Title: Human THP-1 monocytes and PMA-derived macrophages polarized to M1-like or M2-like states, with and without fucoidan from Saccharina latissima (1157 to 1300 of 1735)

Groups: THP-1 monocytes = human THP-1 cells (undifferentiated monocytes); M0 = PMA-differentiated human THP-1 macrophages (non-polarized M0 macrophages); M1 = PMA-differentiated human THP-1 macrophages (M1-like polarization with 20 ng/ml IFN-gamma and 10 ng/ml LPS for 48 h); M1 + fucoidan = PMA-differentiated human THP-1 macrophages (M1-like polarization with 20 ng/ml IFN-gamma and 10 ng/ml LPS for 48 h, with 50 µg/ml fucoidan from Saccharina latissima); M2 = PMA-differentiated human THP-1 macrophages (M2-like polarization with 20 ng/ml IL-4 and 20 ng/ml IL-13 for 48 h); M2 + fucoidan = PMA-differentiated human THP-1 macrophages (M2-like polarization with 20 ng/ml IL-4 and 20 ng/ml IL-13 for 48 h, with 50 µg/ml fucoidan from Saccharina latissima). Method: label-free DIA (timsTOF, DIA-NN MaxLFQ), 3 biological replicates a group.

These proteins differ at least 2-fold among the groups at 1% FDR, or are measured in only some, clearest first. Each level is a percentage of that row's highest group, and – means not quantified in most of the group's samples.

- PRPS1, Ribose-phosphate pyrophosphokinase 1 [P60891]: THP-1 monocytes = 46, M0 = 91, M1 = 69, M1 + fucoidan = 80, M2 = 100, M2 + fucoidan = 97
- UBA7, Ubiquitin-like modifier-activating enzyme 7 [P41226]: THP-1 monocytes = 100, M0 = 51, M1 = 79, M1 + fucoidan = 84, M2 = 49, M2 + fucoidan = 49
- IFIT2, Interferon-induced protein with tetratricopeptide repeats 2 [P09913]: THP-1 monocytes = 34, M0 = –, M1 = 100, M1 + fucoidan = –, M2 = –, M2 + fucoidan = –
- KNTC1, Kinetochore-associated protein 1 [P50748]: THP-1 monocytes = 100, M0 = 37, M1 = 32, M1 + fucoidan = –, M2 = 30, M2 + fucoidan = 27
- PDCD5, Programmed cell death protein 5 [O14737]: THP-1 monocytes = 100, M0 = 58, M1 = 46, M1 + fucoidan = 46, M2 = 56, M2 + fucoidan = 60
- TRAM1, Translocating chain-associated membrane protein 1 [Q15629]: THP-1 monocytes = 39, M0 = 90, M1 = 94, M1 + fucoidan = 88, M2 = 90, M2 + fucoidan = 100
- TMEM205, Transmembrane protein 205 [Q6UW68]: THP-1 monocytes = 41, M0 = 96, M1 = 91, M1 + fucoidan = 91, M2 = 82, M2 + fucoidan = 100
- FIG4, Polyphosphoinositide phosphatase [Q92562]: THP-1 monocytes = 37, M0 = 100, M1 = 88, M1 + fucoidan = 96, M2 = 78, M2 + fucoidan = 82
- ADD1, Alpha-adducin [P35611]: THP-1 monocytes = 100, M0 = 54, M1 = 46, M1 + fucoidan = 48, M2 = 68, M2 + fucoidan = 61
- TUBB, Tubulin beta chain [P07437]: THP-1 monocytes = 100, M0 = 52, M1 = 46, M1 + fucoidan = 52, M2 = 51, M2 + fucoidan = 53
- STX7, Syntaxin-7 [O15400]: THP-1 monocytes = 48, M0 = 83, M1 = 90, M1 + fucoidan = 100, M2 = 81, M2 + fucoidan = 78
- NT5DC1, 5'-nucleotidase domain-containing protein 1 [Q5TFE4]: THP-1 monocytes = 100, M0 = 43, M1 = 32, M1 + fucoidan = 45, M2 = 42, M2 + fucoidan = 41
- MPG, DNA-3-methyladenine glycosylase [P29372]: THP-1 monocytes = 100, M0 = 53, M1 = 54, M1 + fucoidan = 55, M2 = 52, M2 + fucoidan = 46
- AIF1, Allograft inflammatory factor 1 [P55008]: THP-1 monocytes = 47, M0 = 83, M1 = 100, M1 + fucoidan = 93, M2 = 68, M2 + fucoidan = 84
- TIMMDC1, Complex I assembly factor TIMMDC1, mitochondrial [Q9NPL8]: THP-1 monocytes = 47, M0 = 82, M1 = 98, M1 + fucoidan = 100, M2 = 93, M2 + fucoidan = 99
- MRTFB, Myocardin-related transcription factor B [Q9ULH7]: THP-1 monocytes = 46, M0 = 83, M1 = 90, M1 + fucoidan = 92, M2 = 100, M2 + fucoidan = 96
- STX16, Syntaxin-16 [O14662]: THP-1 monocytes = 43, M0 = 94, M1 = 100, M1 + fucoidan = 96, M2 = 96, M2 + fucoidan = 83
- IDI1, Isopentenyl-diphosphate Delta-isomerase 1 [Q13907]: THP-1 monocytes = 100, M0 = 61, M1 = 53, M1 + fucoidan = 44, M2 = 47, M2 + fucoidan = 56
- RHOT1, Mitochondrial Rho GTPase 1 [Q8IXI2]: THP-1 monocytes = 49, M0 = 100, M1 = 94, M1 + fucoidan = 98, M2 = 83, M2 + fucoidan = 87
- PSTPIP2, Proline-serine-threonine phosphatase-interacting protein 2 [Q9H939]: THP-1 monocytes = 73, M0 = 41, M1 = 100, M1 + fucoidan = 88, M2 = 33, M2 + fucoidan = 45
- DNAJB4, DnaJ homolog subfamily B member 4 [Q9UDY4]: THP-1 monocytes = 100, M0 = 67, M1 = 45, M1 + fucoidan = 55, M2 = 61, M2 + fucoidan = 66
- PPOX, Protoporphyrinogen oxidase [P50336]: THP-1 monocytes = 49, M0 = 90, M1 = 94, M1 + fucoidan = 100, M2 = 85, M2 + fucoidan = 77
- SMARCE1, SWI/SNF-related matrix-associated actin-dependent regulator of chromatin subfamily E member 1 [Q969G3]: THP-1 monocytes = 100, M0 = 56, M1 = 53, M1 + fucoidan = 56, M2 = 51, M2 + fucoidan = 49
- SYVN1, E3 ubiquitin-protein ligase synoviolin [Q86TM6]: THP-1 monocytes = 43, M0 = 98, M1 = 100, M1 + fucoidan = 87, M2 = 95, M2 + fucoidan = 85
- YBX3, Y-box-binding protein 3 [P16989]: THP-1 monocytes = 100, M0 = 48, M1 = 44, M1 + fucoidan = 44, M2 = 63, M2 + fucoidan = 69
- PDCL3, Phosducin-like protein 3 [Q9H2J4]: THP-1 monocytes = 100, M0 = 66, M1 = 48, M1 + fucoidan = 57, M2 = 75, M2 + fucoidan = 69
- PPP1CC, Serine/threonine-protein phosphatase PP1-gamma catalytic subunit [P36873]: THP-1 monocytes = 100, M0 = 41, M1 = 49, M1 + fucoidan = 46, M2 = 48, M2 + fucoidan = 53
- UBE2V2, Ubiquitin-conjugating enzyme E2 variant 2 [Q15819]: THP-1 monocytes = 100, M0 = 53, M1 = 43, M1 + fucoidan = 53, M2 = 54, M2 + fucoidan = 66
- CHCHD4, Mitochondrial intermembrane space import and assembly protein 40 [Q8N4Q1]: THP-1 monocytes = 39, M0 = 79, M1 = 83, M1 + fucoidan = 100, M2 = 91, M2 + fucoidan = 93
- ATP11A, Phospholipid-transporting ATPase IH [P98196]: THP-1 monocytes = 48, M0 = 78, M1 = 100, M1 + fucoidan = 93, M2 = 81, M2 + fucoidan = 86
- TRMT112, Multifunctional methyltransferase subunit TRM112-like protein [Q9UI30]: THP-1 monocytes = 100, M0 = 49, M1 = 44, M1 + fucoidan = 48, M2 = 54, M2 + fucoidan = 52
- TMEM192, Transmembrane protein 192 [Q8IY95]: THP-1 monocytes = 47, M0 = 100, M1 = 94, M1 + fucoidan = 89, M2 = 90, M2 + fucoidan = 88
- CASP7, Caspase-7 [P55210]: THP-1 monocytes = 42, M0 = 67, M1 = 100, M1 + fucoidan = 84, M2 = 74, M2 + fucoidan = 67
- BUD23, 18S rRNA (guanine-N(7))-methyltransferase [O43709]: THP-1 monocytes = 100, M0 = 38, M1 = 41, M1 + fucoidan = –, M2 = 63, M2 + fucoidan = 46
- GBE1, 1,4-alpha-glucan-branching enzyme [Q04446]: THP-1 monocytes = 100, M0 = 61, M1 = 49, M1 + fucoidan = 52, M2 = 56, M2 + fucoidan = 58
- OPA3, Optic atrophy 3 protein [Q9H6K4]: THP-1 monocytes = 42, M0 = 100, M1 = 88, M1 + fucoidan = 77, M2 = 84, M2 + fucoidan = 85
- PCBD1, Pterin-4-alpha-carbinolamine dehydratase [P61457]: THP-1 monocytes = 45, M0 = 91, M1 = 71, M1 + fucoidan = 90, M2 = 98, M2 + fucoidan = 100
- MBD3, Methyl-CpG-binding domain protein 3 [O95983]: THP-1 monocytes = 100, M0 = 49, M1 = 44, M1 + fucoidan = 47, M2 = 60, M2 + fucoidan = 51
- ECI1, Enoyl-CoA delta isomerase 1, mitochondrial [P42126]: THP-1 monocytes = 49, M0 = 100, M1 = 90, M1 + fucoidan = 89, M2 = 93, M2 + fucoidan = 90
- POU2F1, POU domain, class 2, transcription factor 1 [P14859]: THP-1 monocytes = 100, M0 = 56, M1 = 45, M1 + fucoidan = 55, M2 = 46, M2 + fucoidan = 43
- PPM1L, Protein phosphatase 1L [Q5SGD2]: THP-1 monocytes = 32, M0 = 100, M1 = 61, M1 + fucoidan = 78, M2 = 87, M2 + fucoidan = 81
- DERL1, Derlin-1 [Q9BUN8]: THP-1 monocytes = 40, M0 = 83, M1 = 100, M1 + fucoidan = 86, M2 = 99, M2 + fucoidan = 89
- MAPRE2, Microtubule-associated protein RP/EB family member 2 [Q15555]: THP-1 monocytes = 100, M0 = 50, M1 = 40, M1 + fucoidan = 48, M2 = 51, M2 + fucoidan = 44
- HK3, Hexokinase-3 [P52790]: THP-1 monocytes = 36, M0 = 84, M1 = 79, M1 + fucoidan = 86, M2 = 100, M2 + fucoidan = 81
- ELP5, Elongator complex protein 5 [Q8TE02]: THP-1 monocytes = 100, M0 = –, M1 = 27, M1 + fucoidan = 36, M2 = –, M2 + fucoidan = 37
- NCAPG, Condensin complex subunit 3 [Q9BPX3]: THP-1 monocytes = 100, M0 = 58, M1 = 57, M1 + fucoidan = 26, M2 = 35, M2 + fucoidan = 20
- MARCHF5, E3 ubiquitin-protein ligase MARCHF5 [Q9NX47]: THP-1 monocytes = 39, M0 = 100, M1 = 90, M1 + fucoidan = 92, M2 = 75, M2 + fucoidan = 94
- SLCO2B1, Solute carrier organic anion transporter family member 2B1 [O94956]: THP-1 monocytes = –, M0 = –, M1 = 100, M1 + fucoidan = –, M2 = 26, M2 + fucoidan = 46
- RRP15, RRP15-like protein [Q9Y3B9]: THP-1 monocytes = 100, M0 = 45, M1 = 45, M1 + fucoidan = 50, M2 = 56, M2 + fucoidan = 54
- LYST, Lysosomal-trafficking regulator [Q99698]: THP-1 monocytes = 100, M0 = 49, M1 = 43, M1 + fucoidan = 37, M2 = 25, M2 + fucoidan = 33
- PACS1, Phosphofurin acidic cluster sorting protein 1 [Q6VY07]: THP-1 monocytes = 40, M0 = 91, M1 = 100, M1 + fucoidan = 95, M2 = 98, M2 + fucoidan = 95
- ARRB2, Beta-arrestin-2 [P32121]: THP-1 monocytes = 43, M0 = 85, M1 = 80, M1 + fucoidan = 88, M2 = 90, M2 + fucoidan = 100
- LZTFL1, Leucine zipper transcription factor-like protein 1 [Q9NQ48]: THP-1 monocytes = 100, M0 = 60, M1 = 44, M1 + fucoidan = 56, M2 = 55, M2 + fucoidan = 58
- NDUFV1, NADH dehydrogenase [ubiquinone] flavoprotein 1, mitochondrial [P49821]: THP-1 monocytes = 50, M0 = 90, M1 = 89, M1 + fucoidan = 89, M2 = 100, M2 + fucoidan = 90
- KTI12, Protein KTI12 homolog [Q96EK9]: THP-1 monocytes = 100, M0 = 40, M1 = 42, M1 + fucoidan = 45, M2 = 51, M2 + fucoidan = 47
- GSTZ1, Maleylacetoacetate isomerase [O43708]: THP-1 monocytes = 39, M0 = 79, M1 = 100, M1 + fucoidan = 75, M2 = 74, M2 + fucoidan = 78
- PBRM1, Protein polybromo-1 [Q86U86]: THP-1 monocytes = 100, M0 = 51, M1 = 63, M1 + fucoidan = 57, M2 = 48, M2 + fucoidan = 45
- RFC1, Replication factor C subunit 1 [P35251]: THP-1 monocytes = 100, M0 = 48, M1 = 48, M1 + fucoidan = 58, M2 = 40, M2 + fucoidan = 37
- PDPR, Pyruvate dehydrogenase phosphatase regulatory subunit, mitochondrial [Q8NCN5]: THP-1 monocytes = 49, M0 = 100, M1 = 82, M1 + fucoidan = 87, M2 = 76, M2 + fucoidan = 75
- LIN37, Protein lin-37 homolog [Q96GY3]: THP-1 monocytes = 100, M0 = 51, M1 = –, M1 + fucoidan = –, M2 = 27, M2 + fucoidan = –
- TRIM38, E3 ubiquitin-protein ligase TRIM38 [O00635]: THP-1 monocytes = 38, M0 = 67, M1 = 100, M1 + fucoidan = 81, M2 = 78, M2 + fucoidan = 76
- MAP1B, Microtubule-associated protein 1B [P46821]: THP-1 monocytes = 100, M0 = 48, M1 = 39, M1 + fucoidan = 47, M2 = 64, M2 + fucoidan = 48
- ATRN, Attractin [O75882]: THP-1 monocytes = 100, M0 = 51, M1 = 52, M1 + fucoidan = 56, M2 = 49, M2 + fucoidan = 43
- IRS2, Insulin receptor substrate 2 [Q9Y4H2]: THP-1 monocytes = 100, M0 = 53, M1 = 39, M1 + fucoidan = 50, M2 = 49, M2 + fucoidan = 44
- ALG5, Dolichyl-phosphate beta-glucosyltransferase [Q9Y673]: THP-1 monocytes = 49, M0 = 77, M1 = 100, M1 + fucoidan = 86, M2 = 75, M2 + fucoidan = 74
- ANTXR2, Anthrax toxin receptor 2 [P58335]: THP-1 monocytes = 39, M0 = 67, M1 = 68, M1 + fucoidan = 71, M2 = 100, M2 + fucoidan = 95
- NCKAP1L, Nck-associated protein 1-like [P55160]: THP-1 monocytes = 48, M0 = 95, M1 = 100, M1 + fucoidan = 92, M2 = 86, M2 + fucoidan = 87
- ATAD2, ATPase family AAA domain-containing protein 2 [Q6PL18]: THP-1 monocytes = 100, M0 = –, M1 = –, M1 + fucoidan = –, M2 = –, M2 + fucoidan = 28
- ACOT13, Acyl-coenzyme A thioesterase 13 [Q9NPJ3]: THP-1 monocytes = 49, M0 = 93, M1 = 100, M1 + fucoidan = 99, M2 = 96, M2 + fucoidan = 87
- TRIM4, E3 ubiquitin-protein ligase TRIM4 [Q9C037]: THP-1 monocytes = 39, M0 = 82, M1 = 87, M1 + fucoidan = 91, M2 = 100, M2 + fucoidan = 90
- ATP5ME, ATP synthase F(0) complex subunit e, mitochondrial [P56385]: THP-1 monocytes = 47, M0 = 100, M1 = 93, M1 + fucoidan = 88, M2 = 84, M2 + fucoidan = 74
- IRF2BP1, Interferon regulatory factor 2-binding protein 1 [Q8IU81]: THP-1 monocytes = 100, M0 = 45, M1 = 40, M1 + fucoidan = 35, M2 = 49, M2 + fucoidan = 55
- RMC1, Regulator of MON1-CCZ1 complex [Q96DM3]: THP-1 monocytes = 46, M0 = 83, M1 = 100, M1 + fucoidan = 95, M2 = 82, M2 + fucoidan = 72
- EGLN1, Egl nine homolog 1 [Q9GZT9]: THP-1 monocytes = 100, M0 = 44, M1 = 54, M1 + fucoidan = 52, M2 = 57, M2 + fucoidan = 49
- MCCC1, Methylcrotonoyl-CoA carboxylase subunit alpha, mitochondrial [Q96RQ3]: THP-1 monocytes = 47, M0 = 94, M1 = 99, M1 + fucoidan = 100, M2 = 96, M2 + fucoidan = 93
- DYNLT3, Dynein light chain Tctex-type 3 [P51808]: THP-1 monocytes = 30, M0 = 97, M1 = 95, M1 + fucoidan = 100, M2 = 79, M2 + fucoidan = 80
- FTL, Ferritin light chain [P02792]: THP-1 monocytes = 39, M0 = 78, M1 = 89, M1 + fucoidan = 76, M2 = 100, M2 + fucoidan = 64
- PLXND1, Plexin-D1 [Q9Y4D7]: THP-1 monocytes = 43, M0 = 90, M1 = 100, M1 + fucoidan = 84, M2 = 86, M2 + fucoidan = 80
- NFKB2, Nuclear factor NF-kappa-B p100 subunit [Q00653]: THP-1 monocytes = 49, M0 = 54, M1 = 80, M1 + fucoidan = 100, M2 = 45, M2 + fucoidan = 74
- ELF1, ETS-related transcription factor Elf-1 [P32519]: THP-1 monocytes = 100, M0 = 45, M1 = 59, M1 + fucoidan = 56, M2 = 41, M2 + fucoidan = 50
- SELENOF, Selenoprotein F [O60613]: THP-1 monocytes = 41, M0 = 88, M1 = 95, M1 + fucoidan = 100, M2 = 92, M2 + fucoidan = 90
- SRM, Spermidine synthase [P19623]: THP-1 monocytes = 100, M0 = 56, M1 = 41, M1 + fucoidan = 47, M2 = 61, M2 + fucoidan = 67
- HSD3B7, 3 beta-hydroxysteroid dehydrogenase type 7 [Q9H2F3]: THP-1 monocytes = –, M0 = 63, M1 = 100, M1 + fucoidan = 86, M2 = 40, M2 + fucoidan = 38
- POLR1E, DNA-directed RNA polymerase I subunit RPA49 [Q9GZS1]: THP-1 monocytes = 100, M0 = 49, M1 = 46, M1 + fucoidan = 57, M2 = 57, M2 + fucoidan = 55
- ARID2, AT-rich interactive domain-containing protein 2 [Q68CP9]: THP-1 monocytes = 100, M0 = 43, M1 = 42, M1 + fucoidan = 66, M2 = 36, M2 + fucoidan = 37
- EMC2, ER membrane protein complex subunit 2 [Q15006]: THP-1 monocytes = 44, M0 = 100, M1 = 90, M1 + fucoidan = 83, M2 = 85, M2 + fucoidan = 88
- ZNRD2, Protein ZNRD2 [O60232]: THP-1 monocytes = 100, M0 = 56, M1 = 47, M1 + fucoidan = 46, M2 = 60, M2 + fucoidan = 58
- MPC1, Mitochondrial pyruvate carrier 1 [Q9Y5U8]: THP-1 monocytes = 30, M0 = 88, M1 = 100, M1 + fucoidan = 78, M2 = 96, M2 + fucoidan = 83
- GNPTG, N-acetylglucosamine-1-phosphotransferase subunit gamma [Q9UJJ9]: THP-1 monocytes = 45, M0 = 76, M1 = 77, M1 + fucoidan = 77, M2 = 100, M2 + fucoidan = 84
- MAP3K20, Mitogen-activated protein kinase kinase kinase 20 [Q9NYL2]: THP-1 monocytes = 100, M0 = 49, M1 = 51, M1 + fucoidan = 48, M2 = 51, M2 + fucoidan = 38
- SUMO1, Small ubiquitin-related modifier 1 [P63165]: THP-1 monocytes = 100, M0 = 47, M1 = 55, M1 + fucoidan = 52, M2 = 47, M2 + fucoidan = 45
- CTBS, Di-N-acetylchitobiase [Q01459]: THP-1 monocytes = 44, M0 = 100, M1 = 78, M1 + fucoidan = 78, M2 = 75, M2 + fucoidan = 76
- FBXO4, F-box only protein 4 [Q9UKT5]: THP-1 monocytes = 100, M0 = 51, M1 = 52, M1 + fucoidan = 46, M2 = 48, M2 + fucoidan = 54
- SDCBP, Syntenin-1 [O00560]: THP-1 monocytes = 49, M0 = 96, M1 = 93, M1 + fucoidan = 95, M2 = 97, M2 + fucoidan = 100
- ESF1, ESF1 homolog [Q9H501]: THP-1 monocytes = 100, M0 = 47, M1 = 46, M1 + fucoidan = 46, M2 = 53, M2 + fucoidan = 52
- PXK, PX domain-containing protein kinase-like protein [Q7Z7A4]: THP-1 monocytes = 100, M0 = 44, M1 = 36, M1 + fucoidan = 43, M2 = 38, M2 + fucoidan = 33
- ABCB7, Iron-sulfur clusters transporter ABCB7, mitochondrial [O75027]: THP-1 monocytes = 46, M0 = 100, M1 = 84, M1 + fucoidan = 94, M2 = 84, M2 + fucoidan = 84
- MT-ND4, NADH-ubiquinone oxidoreductase chain 4 [P03905]: THP-1 monocytes = 43, M0 = 100, M1 = 95, M1 + fucoidan = 85, M2 = 82, M2 + fucoidan = 90
- KGD4, Alpha-ketoglutarate dehydrogenase component 4 [P82909]: THP-1 monocytes = 43, M0 = 100, M1 = 92, M1 + fucoidan = 90, M2 = 78, M2 + fucoidan = 81
- HSD17B6, 17-beta-hydroxysteroid dehydrogenase type 6 [O14756]: THP-1 monocytes = –, M0 = 94, M1 = 69, M1 + fucoidan = 100, M2 = 39, M2 + fucoidan = –
- DERPC, Decreased expression in renal and prostate cancer protein [P0CG12]: THP-1 monocytes = 100, M0 = 45, M1 = 61, M1 + fucoidan = 62, M2 = 50, M2 + fucoidan = 57
- SLC25A5, ADP/ATP translocase 2 [P05141]: THP-1 monocytes = 44, M0 = 100, M1 = 93, M1 + fucoidan = 87, M2 = 96, M2 + fucoidan = 96
- PDAP1, 28 kDa heat- and acid-stable phosphoprotein [Q13442]: THP-1 monocytes = 100, M0 = 50, M1 = 56, M1 + fucoidan = 57, M2 = 55, M2 + fucoidan = 59
- PRAF2, PRA1 family protein 2 [O60831]: THP-1 monocytes = 33, M0 = 100, M1 = 93, M1 + fucoidan = 91, M2 = 77, M2 + fucoidan = 91
- DENND4C, DENN domain-containing protein 4C [Q5VZ89]: THP-1 monocytes = 49, M0 = 82, M1 = 82, M1 + fucoidan = 78, M2 = 100, M2 + fucoidan = 99
- DRG1, Developmentally-regulated GTP-binding protein 1 [Q9Y295]: THP-1 monocytes = 100, M0 = 56, M1 = 53, M1 + fucoidan = 49, M2 = 64, M2 + fucoidan = 63
- FTH1, Ferritin heavy chain [P02794]: THP-1 monocytes = 42, M0 = 96, M1 = 100, M1 + fucoidan = 73, M2 = 94, M2 + fucoidan = 76
- NAGLU, Alpha-N-acetylglucosaminidase [P54802]: THP-1 monocytes = 37, M0 = 99, M1 = 86, M1 + fucoidan = 99, M2 = 100, M2 + fucoidan = 89
- SAAL1, Protein SAAL1 [Q96ER3]: THP-1 monocytes = 100, M0 = –, M1 = 44, M1 + fucoidan = 38, M2 = 44, M2 + fucoidan = 36
- SLC33A1, Acetyl-coenzyme A transporter 1 [O00400]: THP-1 monocytes = 39, M0 = 82, M1 = 100, M1 + fucoidan = 84, M2 = 75, M2 + fucoidan = 76
- TMED1, Transmembrane emp24 domain-containing protein 1 [Q13445]: THP-1 monocytes = 44, M0 = 100, M1 = 89, M1 + fucoidan = 89, M2 = 92, M2 + fucoidan = 89
- SLC25A11, Mitochondrial 2-oxoglutarate/malate carrier protein [Q02978]: THP-1 monocytes = 43, M0 = 100, M1 = 97, M1 + fucoidan = 88, M2 = 93, M2 + fucoidan = 93
- ITPRIP, Inositol 1,4,5-trisphosphate receptor-interacting protein [Q8IWB1]: THP-1 monocytes = 40, M0 = 87, M1 = 86, M1 + fucoidan = 60, M2 = 100, M2 + fucoidan = 76
- ACADSB, Short/branched chain specific acyl-CoA dehydrogenase, mitochondrial [P45954]: THP-1 monocytes = 48, M0 = 95, M1 = 100, M1 + fucoidan = 93, M2 = 90, M2 + fucoidan = 92
- RNFT1, E3 ubiquitin-protein ligase RNFT1 [Q5M7Z0]: THP-1 monocytes = 35, M0 = 76, M1 = 85, M1 + fucoidan = 100, M2 = 62, M2 + fucoidan = 80
- USP11, Ubiquitin carboxyl-terminal hydrolase 11 [P51784]: THP-1 monocytes = 100, M0 = 49, M1 = 63, M1 + fucoidan = 57, M2 = 48, M2 + fucoidan = 47
- ASAP1, Arf-GAP with SH3 domain, ANK repeat and PH domain-containing protein 1 [Q9ULH1]: THP-1 monocytes = 49, M0 = 100, M1 = 92, M1 + fucoidan = 80, M2 = 94, M2 + fucoidan = 88
- PARP4, Protein mono-ADP-ribosyltransferase PARP4 [Q9UKK3]: THP-1 monocytes = 33, M0 = 52, M1 = 100, M1 + fucoidan = 80, M2 = 64, M2 + fucoidan = 63
- MRC2, C-type mannose receptor 2 [Q9UBG0]: THP-1 monocytes = 100, M0 = 45, M1 = 54, M1 + fucoidan = 39, M2 = 56, M2 + fucoidan = 50
- EMC3, ER membrane protein complex subunit 3 [Q9P0I2]: THP-1 monocytes = 49, M0 = 100, M1 = 95, M1 + fucoidan = 91, M2 = 93, M2 + fucoidan = 88
- M6PR, Cation-dependent mannose-6-phosphate receptor [P20645]: THP-1 monocytes = 48, M0 = 90, M1 = 97, M1 + fucoidan = 98, M2 = 98, M2 + fucoidan = 100
- SLC30A5, Proton-coupled zinc antiporter SLC30A5 [Q8TAD4]: THP-1 monocytes = 42, M0 = 100, M1 = 76, M1 + fucoidan = 82, M2 = 71, M2 + fucoidan = 68
- PIP4P2, Type 2 phosphatidylinositol 4,5-bisphosphate 4-phosphatase [Q8N4L2]: THP-1 monocytes = 41, M0 = 92, M1 = 84, M1 + fucoidan = 100, M2 = 92, M2 + fucoidan = 89
- SCO1, Protein SCO1 homolog, mitochondrial [O75880]: THP-1 monocytes = 39, M0 = 80, M1 = 100, M1 + fucoidan = 98, M2 = 64, M2 + fucoidan = 83
- RAB2B, Ras-related protein Rab-2B [Q8WUD1]: THP-1 monocytes = 46, M0 = 100, M1 = 98, M1 + fucoidan = 93, M2 = 93, M2 + fucoidan = 99
- NUCKS1, Nuclear ubiquitous casein and cyclin-dependent kinase substrate 1 [Q9H1E3]: THP-1 monocytes = 41, M0 = 100, M1 = 60, M1 + fucoidan = 66, M2 = 78, M2 + fucoidan = 79
- DCPS, m7GpppX diphosphatase [Q96C86]: THP-1 monocytes = 100, M0 = 49, M1 = 51, M1 + fucoidan = 51, M2 = 53, M2 + fucoidan = 57
- HMGN5, High mobility group nucleosome-binding domain-containing protein 5 [P82970]: THP-1 monocytes = 100, M0 = 34, M1 = –, M1 + fucoidan = 35, M2 = 43, M2 + fucoidan = 32
- RAB8B, Ras-related protein Rab-8B [Q92930]: THP-1 monocytes = 49, M0 = 97, M1 = 100, M1 + fucoidan = 91, M2 = 72, M2 + fucoidan = 88
- CALCOCO2, Calcium-binding and coiled-coil domain-containing protein 2 [Q13137]: THP-1 monocytes = 100, M0 = 39, M1 = 42, M1 + fucoidan = 46, M2 = 49, M2 + fucoidan = 38
- SLX9, Ribosome biogenesis protein SLX9 homolog [Q9NSI2]: THP-1 monocytes = 100, M0 = 29, M1 = 40, M1 + fucoidan = 30, M2 = 33, M2 + fucoidan = 36
- EBP, 3-beta-hydroxysteroid-Delta(8),Delta(7)-isomerase [Q15125]: THP-1 monocytes = 39, M0 = 100, M1 = 100, M1 + fucoidan = 82, M2 = 73, M2 + fucoidan = 75
- PPP6C, Serine/threonine-protein phosphatase 6 catalytic subunit [O00743]: THP-1 monocytes = 100, M0 = 54, M1 = 56, M1 + fucoidan = 50, M2 = 61, M2 + fucoidan = 61
- MMGT1, ER membrane protein complex subunit 5 [Q8N4V1]: THP-1 monocytes = 35, M0 = 88, M1 = 63, M1 + fucoidan = 88, M2 = 100, M2 + fucoidan = 74
- TEFM, Transcription elongation factor, mitochondrial [Q96QE5]: THP-1 monocytes = 25, M0 = 93, M1 = 100, M1 + fucoidan = 75, M2 = 48, M2 + fucoidan = 68
- CMC1, COX assembly mitochondrial protein homolog [Q7Z7K0]: THP-1 monocytes = 37, M0 = 65, M1 = 100, M1 + fucoidan = 77, M2 = 61, M2 + fucoidan = 54
- GLUD2, Glutamate dehydrogenase 2, mitochondrial [P49448]: THP-1 monocytes = 38, M0 = 100, M1 = 89, M1 + fucoidan = 92, M2 = 92, M2 + fucoidan = 92
- DUS2, tRNA-dihydrouridine(20) synthase [NAD(P)+]-like [Q9NX74]: THP-1 monocytes = 37, M0 = 90, M1 = 100, M1 + fucoidan = 86, M2 = 71, M2 + fucoidan = 76
- CEP85, Centrosomal protein of 85 kDa [Q6P2H3]: THP-1 monocytes = 100, M0 = 36, M1 = –, M1 + fucoidan = 49, M2 = 47, M2 + fucoidan = 54
- SUDS3, Sin3 histone deacetylase corepressor complex component SDS3 [Q9H7L9]: THP-1 monocytes = 100, M0 = 44, M1 = 57, M1 + fucoidan = 70, M2 = 51, M2 + fucoidan = 61
- ARMC9, LisH domain-containing protein ARMC9 [Q7Z3E5]: THP-1 monocytes = –, M0 = 100, M1 = 74, M1 + fucoidan = 75, M2 = 52, M2 + fucoidan = 44
- GLMN, Glomulin [Q92990]: THP-1 monocytes = 100, M0 = 62, M1 = 47, M1 + fucoidan = 50, M2 = 50, M2 + fucoidan = 56
- NIPSNAP3A, Protein NipSnap homolog 3A [Q9UFN0]: THP-1 monocytes = 48, M0 = 86, M1 = 90, M1 + fucoidan = 100, M2 = 86, M2 + fucoidan = 70
- NME2, Nucleoside diphosphate kinase B [P22392]: THP-1 monocytes = 100, M0 = 62, M1 = 44, M1 + fucoidan = 53, M2 = 68, M2 + fucoidan = 68